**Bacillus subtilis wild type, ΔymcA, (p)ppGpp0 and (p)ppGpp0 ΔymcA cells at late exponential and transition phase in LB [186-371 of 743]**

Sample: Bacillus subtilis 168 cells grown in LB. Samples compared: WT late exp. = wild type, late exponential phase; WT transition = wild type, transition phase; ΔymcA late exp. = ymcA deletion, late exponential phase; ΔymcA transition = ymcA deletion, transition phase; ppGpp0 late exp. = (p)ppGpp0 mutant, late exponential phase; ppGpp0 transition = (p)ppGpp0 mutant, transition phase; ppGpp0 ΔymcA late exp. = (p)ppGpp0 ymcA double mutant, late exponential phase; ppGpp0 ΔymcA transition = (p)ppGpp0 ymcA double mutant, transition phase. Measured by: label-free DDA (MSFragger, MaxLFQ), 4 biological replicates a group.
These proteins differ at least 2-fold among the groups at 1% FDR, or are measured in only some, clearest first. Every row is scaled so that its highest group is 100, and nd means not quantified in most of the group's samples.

symbol	accession	protein	WT late exp.	WT transition	ΔymcA late exp.	ΔymcA transition	ppGpp0 late exp.	ppGpp0 transition	ppGpp0 ΔymcA late exp.	ppGpp0 ΔymcA transition
crh	O06976	HPr-like protein Crh	39	100	25	43	37	60	20	nd
yybJ	P37494	Uncharacterized ABC transporter ATP-binding protein YybJ	100	87	52	32	67	37	38	29
ycsA	P42958	Probable tartrate dehydrogenase/decarboxylase	41	74	29	59	66	100	29	50
asnB	P54420	Asparagine synthetase [glutamine-hydrolyzing] 1	53	35	100	54	49	28	79	76
xpt	P42085	Xanthine phosphoribosyltransferase	42	34	41	29	100	61	73	54
yuaE	O32078	Uncharacterized protein YuaE	46	100	29	55	47	95	30	62
azr	O07529	FMN-dependent NADPH-azoreductase	52	100	32	77	39	71	24	32
ypbS	P54160	Uncharacterized protein YpbS	100	89	36	29	34	nd	23	nd
acoA	O31404	Acetoin:2,6-dichlorophenolindophenol oxidoreductase subunit alpha	nd	100	nd	100	nd	14	nd	5
brxC	P39914	Monothiol bacilliredoxin BrxC	29	61	34	54	31	100	19	66
purT	P39771	Formate-dependent phosphoribosylglycinamide formyltransferase	100	90	25	nd	48	55	nd	nd
rbsR	P36944	Ribose operon repressor	15	nd	21	46	33	87	nd	100
miaB	O31778	tRNA-2-methylthio-N(6)-dimethylallyladenosine synthase	87	68	61	26	100	72	59	33
menF	P23973	Isochorismate synthase MenF	34	25	58	42	41	49	69	100
srfAD	Q08788	Surfactin synthase thioesterase subunit	35	100	24	58	57	99	24	41
iolG	P26935	Inositol 2-dehydrogenase/D-chiro-inositol 3-dehydrogenase	27	100	17	23	34	37	nd	17
mnmA	O35020	tRNA-specific 2-thiouridylase MnmA	37	30	74	63	53	47	100	91
ykgA	O34497	Uncharacterized protein YkgA	nd	nd	nd	23	8	100	nd	34
sat	O34764	Sulfate adenylyltransferase	47	100	12	21	14	14	11	9
purD	P12039	Phosphoribosylamine--glycine ligase	34	60	nd	55	100	92	24	35
yvyI	P39841	Putative mannose-6-phosphate isomerase YvyI	23	39	23	57	41	100	25	59
apt	O34443	Adenine phosphoribosyltransferase	54	29	100	69	35	31	69	60
pepT	P55179	Peptidase T	57	100	36	49	48	49	21	31
cheV	P37599	Chemotaxis protein CheV	43	100	16	26	15	nd	13	nd
yxiF	P42298	Uncharacterized protein YxiF	100	76	55	34	49	37	42	30
aspB	P53001	Aspartate aminotransferase	87	100	48	55	65	66	36	39
ylyB	Q45480	Uncharacterized RNA pseudouridine synthase YlyB	48	30	85	61	55	46	100	81
yneT	Q45065	Uncharacterized protein YneT	32	100	26	51	30	48	24	26
yoeB	O34841	Uncharacterized protein YoeB	23	77	85	100	33	20	40	73
ilvK	P39576	Branched-chain-amino-acid aminotransferase 2	94	100	55	47	33	25	44	37
hpr	P11065	DNA-binding transcriptional repressor ScoC	48	100	10	nd	nd	nd	nd	nd
besA	O32102	Ferri-bacillibactin esterase BesA	33	100	17	45	35	48	nd	38
ysnA	P94558	dITP/XTP pyrophosphatase	74	100	42	59	66	72	35	28
yxjH	P42319	Uncharacterized protein YxjH	37	100	11	34	nd	nd	nd	nd
ycdF	P80869	Glucose 1-dehydrogenase 2	14	33	nd	33	23	100	nd	56
licB	P46318	Lichenan-specific phosphotransferase enzyme IIB component	15	89	95	100	34	52	27	71
rsbRD	P54504	RsbT co-antagonist protein RsbRD	17	37	nd	51	25	100	nd	28
pdxS	P37527	Pyridoxal 5'-phosphate synthase subunit PdxS	64	100	33	65	47	54	33	35
trhP2	O32035	tRNA hydroxylation protein P2	49	27	95	52	59	40	100	76
yxlJ	P94378	Putative 3-methyladenine DNA glycosylase	nd	nd	nd	9	nd	100	nd	24
rsbV	P17903	Anti-sigma-B factor antagonist	26	49	36	66	41	100	26	85
drm	P46353	Phosphopentomutase	37	39	58	100	43	68	54	94
bdbD	O32218	Disulfide bond formation protein D	50	100	33	48	47	51	31	38
ptsG	P20166	PTS system glucose-specific EIICBA component	50	26	100	53	60	30	76	71
argF	P18186	Ornithine carbamoyltransferase	13	100	13	nd	11	nd	nd	nd
mreB	Q01465	Cell shape-determining protein MreB	53	37	92	76	57	47	100	88
yrbE	O05389	Uncharacterized oxidoreductase YrbE	26	100	21	31	38	33	14	17
yvcT	O32264	Probable 2-ketogluconate reductase	55	88	36	65	67	100	33	46
cotE	P14016	Spore coat protein E	14	nd	100	nd	nd	nd	99	65
aroC	P31104	Chorismate synthase	100	88	51	44	56	39	40	34
yhdN	P80874	Aldo-keto reductase YhdN	25	100	28	50	37	71	16	33
yfkI	O34418	Uncharacterized protein YfkI	nd	nd	nd	22	8	100	nd	23
yhfH	O07606	Uncharacterized protein YhfH	nd	15	nd	40	nd	100	nd	11
clpC	P37571	Negative regulator of genetic competence ClpC/MecB	32	69	52	62	46	100	33	81
sigH	P17869	RNA polymerase sigma-H factor	89	100	43	51	97	66	nd	24
phoH	P46343	PhoH-like protein	69	79	37	48	59	100	29	53
ycgT	O31475	Ferredoxin--NADP reductase 1	36	100	32	50	41	37	35	40
ydiO	O34939	Type II methyltransferase M1.BsuMI	50	24	100	57	58	37	89	91
rlmN	O34617	Probable dual-specificity RNA methyltransferase RlmN	62	32	100	37	62	33	87	64
yqaR	P45914	Uncharacterized protein YqaR	16	100	nd	nd	nd	nd	nd	nd
ydjE	O34768	Uncharacterized sugar kinase YdjE	42	100	23	33	27	30	nd	20
yjbM	O31611	GTP pyrophosphokinase YjbM	76	98	100	98	62	78	22	57
galK	P39574	Galactokinase	52	100	38	79	69	100	30	43
wprA	P54423	Cell wall-associated protease	79	100	29	32	61	47	nd	nd
salA	P50863	Iron-sulfur cluster carrier protein	35	44	50	79	63	90	41	100
pyrAA	P25993	Carbamoyl phosphate synthase pyrimidine-specific small chain	75	34	75	50	100	68	86	73
wapI	Q07836	Immunity protein WapI	100	77	53	27	57	31	42	38
mntB	O34338	Manganese transport system ATP-binding protein MntB	nd	100	nd	nd	17	nd	nd	nd
darB	O31698	Cyclic di-AMP receptor B	22	70	22	66	49	100	22	56
yhfE	O07603	Putative aminopeptidase YhfE	37	100	50	88	43	81	33	87
yjjA	O34394	Uncharacterized protein YjjA	78	100	49	57	48	50	42	35
trmFO	P39815	Methylenetetrahydrofolate--tRNA-(uracil-5-)-methyltransferase TrmFO	59	35	82	61	84	64	100	85
katA	P26901	Vegetative catalase	40	100	36	44	26	29	33	67
yukJ	C0SPB1	Uncharacterized protein YukJ	nd	38	14	100	nd	63	nd	39
dltD	P39578	Protein DltD	70	35	100	55	59	36	99	82
prfA	P45872	Peptide chain release factor 1	52	37	86	78	58	53	100	89
trxA	P14949	Thioredoxin	61	100	33	47	25	64	26	49
rsbW	P17904	Serine-protein kinase RsbW	21	36	39	53	31	71	24	100
sirB	O34632	Sirohydrochlorin ferrochelatase	60	100	28	nd	39	42	nd	19
pyrAB	P25994	Carbamoyl phosphate synthase pyrimidine-specific large chain	67	36	87	48	100	59	82	70
pncA	O32091	Uncharacterized isochorismatase family protein PncA	53	100	39	54	42	70	32	36
yczO	C0H3V3	Uncharacterized protein YczO	nd	nd	nd	22	nd	100	nd	11
rpsU	P21478	Small ribosomal subunit protein bS21	100	37	50	36	50	38	41	27
yfmC	O34348	Fe(3+)-citrate-binding protein YfmC	100	79	53	40	97	83	55	49
spo0A	P06534	Stage 0 sporulation protein A	56	100	50	55	45	48	31	41
ytsJ	O34962	Bifunctional malic/malolactic enzyme	53	60	99	93	40	37	100	91
nadE	P08164	NH(3)-dependent NAD(+) synthetase	43	55	34	55	54	100	40	58
ykvS	O31684	Uncharacterized protein YkvS	70	100	39	40	53	46	38	31
ywlF	P39156	Putative sugar phosphate isomerase YwlF	66	100	41	50	39	44	36	37
ykuU	O34564	Putative peroxiredoxin YkuU	28	100	19	33	21	48	nd	nd
est	O32232	Carboxylesterase	54	72	36	57	54	100	35	49
hslO	P37565	33 kDa chaperonin	45	33	71	56	66	56	100	72
gspA	P25148	General stress protein A	14	8	30	9	59	100	13	21
yqeY	P54464	Uncharacterized protein YqeY	35	44	54	100	43	54	49	71
yhcX	P54608	Probable hydrolase YhcX	43	100	43	63	59	100	25	48
ytzB	O32065	Uncharacterized protein YtzB	32	100	29	40	38	78	nd	nd
ykpA	O31716	Uncharacterized ABC transporter ATP-binding protein YkpA	51	40	100	82	54	44	88	94
dhbF	P45745	Dimodular nonribosomal peptide synthase	15	100	nd	nd	nd	nd	nd	nd
mltG	O34758	Endolytic murein transglycosylase	42	34	91	85	43	42	79	100
hit	O07513	Protein hit	71	88	35	57	72	100	44	42
rbsC	P36948	Ribose import permease protein RbsC	24	56	54	93	55	64	45	100
folD	P54382	Bifunctional protein FolD	88	100	38	63	68	93	38	40
yqhT	P54518	Uncharacterized peptidase YqhT	42	100	49	90	46	95	31	74
ylbP	O34468	Uncharacterized N-acetyltransferase YlbP	41	97	17	100	nd	97	nd	38
cysJ	O32214	Sulfite reductase [NADPH] flavoprotein alpha-component	39	100	14	nd	nd	nd	nd	nd
yqhS	P54517	3-dehydroquinate dehydratase	34	55	31	61	38	100	28	49
pksS	O31785	Polyketide biosynthesis cytochrome P450 PksS	39	100	23	32	29	27	nd	nd
yvdT	O07001	Uncharacterized HTH-type transcriptional regulator YvdT	39	94	52	100	53	95	42	93
yugG	O05236	Uncharacterized HTH-type transcriptional regulator YugG	87	100	39	34	64	59	39	37
folB	P28823	Dihydroneopterin aldolase	42	42	61	100	40	51	60	79
ribBA	P17620	Riboflavin biosynthesis protein RibBA	67	100	40	80	63	61	32	37
yccK	P46905	Uncharacterized oxidoreductase YccK	21	67	27	100	26	62	nd	36
yvdD	O06986	LOG family protein YvdD	68	71	28	42	63	100	35	39
yxjG	P42318	Uncharacterized protein YxjG	34	100	nd	27	17	17	nd	nd
kduI	P50843	4-deoxy-L-threo-5-hexosulose-uronate ketol-isomerase	40	100	22	48	28	39	nd	nd
acuB	P39066	Acetoin utilization protein AcuB	24	100	nd	58	30	51	nd	43
rex	O05521	Redox-sensing transcriptional repressor Rex	39	40	99	75	47	38	87	100
hemL	P30949	Glutamate-1-semialdehyde 2,1-aminomutase	40	100	41	45	36	35	40	43
ylxF	P23454	FlaA locus 22.9 kDa protein	53	100	26	42	30	41	nd	25
yjoA	O34334	Uncharacterized protein YjoA	49	68	38	55	58	100	46	57
bshB2	O31857	Probable N-acetyl-alpha-D-glucosaminyl L-malate deacetylase 2	39	46	82	64	42	34	100	66
pgl	O34499	6-phosphogluconolactonase	43	80	42	83	49	100	49	64
dus2	O31546	Probable tRNA-dihydrouridine synthase 2	49	37	74	62	61	50	100	71
manP	O31645	PTS system mannose-specific EIIBCA component	75	36	100	56	63	41	88	78
rpmJ	P20278	Large ribosomal subunit protein bL36	87	30	63	44	100	85	80	70
mnmG	P25812	tRNA uridine 5-carboxymethylaminomethyl modification enzyme MnmG	59	38	100	62	73	51	99	89
cshB	P54475	DEAD-box ATP-dependent RNA helicase CshB	54	32	100	62	46	42	99	92
hisC	P17731	Histidinol-phosphate aminotransferase	69	58	46	100	61	55	45	38
yisK	O06724	Oxaloacetate tautomerase YisK	39	100	nd	34	30	46	nd	nd
yabA	P37542	Replication initiation control protein YabA	37	50	64	90	46	62	69	100
purS	P12049	Phosphoribosylformylglycinamidine synthase subunit PurS	42	74	22	59	100	88	nd	52
yfjO	O31545	Uncharacterized RNA methyltransferase YfjO	46	nd	100	63	49	32	95	77
lysS	P37477	Lysine--tRNA ligase	59	50	100	82	58	42	81	85
guaB	P21879	Inosine-5'-monophosphate dehydrogenase	99	88	100	81	60	48	65	60
albC	P71009	Putative ABC transporter ATP-binding protein AlbC	17	100	nd	nd	nd	nd	nd	nd
citA	P39119	Citrate synthase 1	17	100	nd	nd	13	nd	nd	nd
yugI	P80870	General stress protein 13	94	41	78	56	100	68	98	69
mcpC	P54576	Methyl-accepting chemotaxis protein McpC	31	100	nd	31	nd	18	nd	nd
yvgN	O32210	Glyoxal reductase	38	59	50	100	47	84	60	90
punA	P46354	Purine nucleoside phosphorylase 1	49	43	72	94	50	71	58	100
ywsB	P96729	Cell wall-binding protein YwsB	33	35	58	100	55	67	61	82
mgsR	P54503	Regulatory protein MgsR	49	nd	57	19	100	93	32	32
fabHA	O34746	Beta-ketoacyl-[acyl-carrier-protein] synthase III 1	70	42	96	64	62	51	100	77
murAB	P19670	UDP-N-acetylglucosamine 1-carboxyvinyltransferase 2	70	87	68	84	90	100	40	98
ydiF	O05519	Putative ATP-binding protein YdiF	45	43	100	70	48	39	96	90
fumC	P07343	Fumarate hydratase class II	59	100	38	67	56	60	37	41
hemE	P32395	Uroporphyrinogen decarboxylase	33	100	32	34	40	41	46	41
ybyB	O31441	Uncharacterized protein YbyB	36	100	28	18	68	53	nd	nd
degS	P13799	Signal transduction histidine-protein kinase/phosphatase DegS	40	60	57	98	43	62	38	100
glnA	P12425	Glutamine synthetase	77	86	51	45	100	86	59	52
ydhE	O05496	Uncharacterized UDP-glucosyltransferase YdhE	36	100	37	49	35	38	33	40
dctA	P96603	C4-dicarboxylate transport protein	52	79	86	70	100	65	19	44
darA	P37538	Cyclic di-AMP receptor A	39	75	38	69	49	100	37	49
clpP	P80244	ATP-dependent Clp protease proteolytic subunit	41	52	44	61	52	100	46	49
oppD	P24136	Oligopeptide transport ATP-binding protein OppD	41	100	nd	32	nd	25	nd	nd
yfmL	O34750	Probable ATP-dependent RNA helicase YfmL	44	nd	100	62	48	38	97	79
tagT	Q7WY78	Polyisoprenyl-teichoic acid--peptidoglycan teichoic acid transferase TagT	100	51	96	40	80	36	89	46
pyrP	P39766	Uracil permease	48	28	100	56	64	39	83	86
fadN	O32178	Probable 3-hydroxyacyl-CoA dehydrogenase	nd	83	26	90	nd	45	nd	100
yhdR	O07587	Putative aspartate aminotransferase YhdR	79	100	31	41	31	nd	nd	nd
pdhA	P21881	Pyruvate dehydrogenase E1 component subunit alpha	89	42	88	59	88	62	100	89
zur	P54479	Zinc-specific metallo-regulatory protein	35	48	60	100	43	58	44	76
prsA	P24327	Foldase protein PrsA	92	100	45	54	84	99	54	63
yvrE	O34940	Putative sugar lactone lactonase YvrE	nd	nd	16	28	nd	100	nd	59
queA	O32054	S-adenosylmethionine:tRNA ribosyltransferase-isomerase	58	42	95	70	61	53	100	84
sigD	P10726	RNA polymerase sigma-D factor	71	100	23	53	33	54	nd	nd
yhaA	O07598	Putative amidohydrolase YhaA	21	100	nd	nd	nd	nd	nd	nd
hemB	P30950	Delta-aminolevulinic acid dehydratase	45	100	61	67	43	42	61	67
yjcQ	O31639	Uncharacterized protein YjcQ	17	100	nd	nd	nd	nd	nd	nd
efeM	P39596	Iron uptake system component EfeM	86	100	56	51	56	43	53	35
iolS	P46336	Aldo-keto reductase IolS	56	100	38	72	57	84	41	63
spx	O31602	Global transcriptional regulator Spx	22	nd	86	nd	92	57	83	100
pyrD	P25996	Dihydroorotate dehydrogenase B (NAD(+)), catalytic subunit	79	39	62	43	100	77	66	53
ypfD	P38494	Small ribosomal subunit protein bS1 homolog	54	100	55	37	45	27	37	29
azoR2	O32224	FMN-dependent NADH:quinone oxidoreductase 2	59	100	40	49	43	55	34	29
yjoB	O34703	Uncharacterized ATPase YjoB	53	37	72	51	61	45	100	78
yaaR	P37539	Uncharacterized protein YaaR	68	36	89	61	89	96	100	79
aroA	P20691	3-phosphoshikimate 1-carboxyvinyltransferase	81	53	53	100	62	50	50	41
yppE	P50833	Uncharacterized protein YppE	41	39	73	99	47	68	96	100
alsT	Q45068	Amino-acid carrier protein AlsT	30	nd	100	58	55	33	93	93
ytsP	O34553	Protein YtsP	63	49	100	72	29	nd	85	99
rpsQ	P12874	Small ribosomal subunit protein uS17	100	46	68	37	64	42	59	42
purK	P12045	N5-carboxyaminoimidazole ribonucleotide synthase	26	nd	nd	94	70	100	nd	87
suhB	Q45499	Inositol-1-monophosphatase	34	37	29	40	30	100	26	42
cpfC	P32396	Coproporphyrin III ferrochelatase	41	100	37	36	41	40	40	37
pyc	Q9KWU4	Pyruvate carboxylase	75	100	67	72	44	39	40	43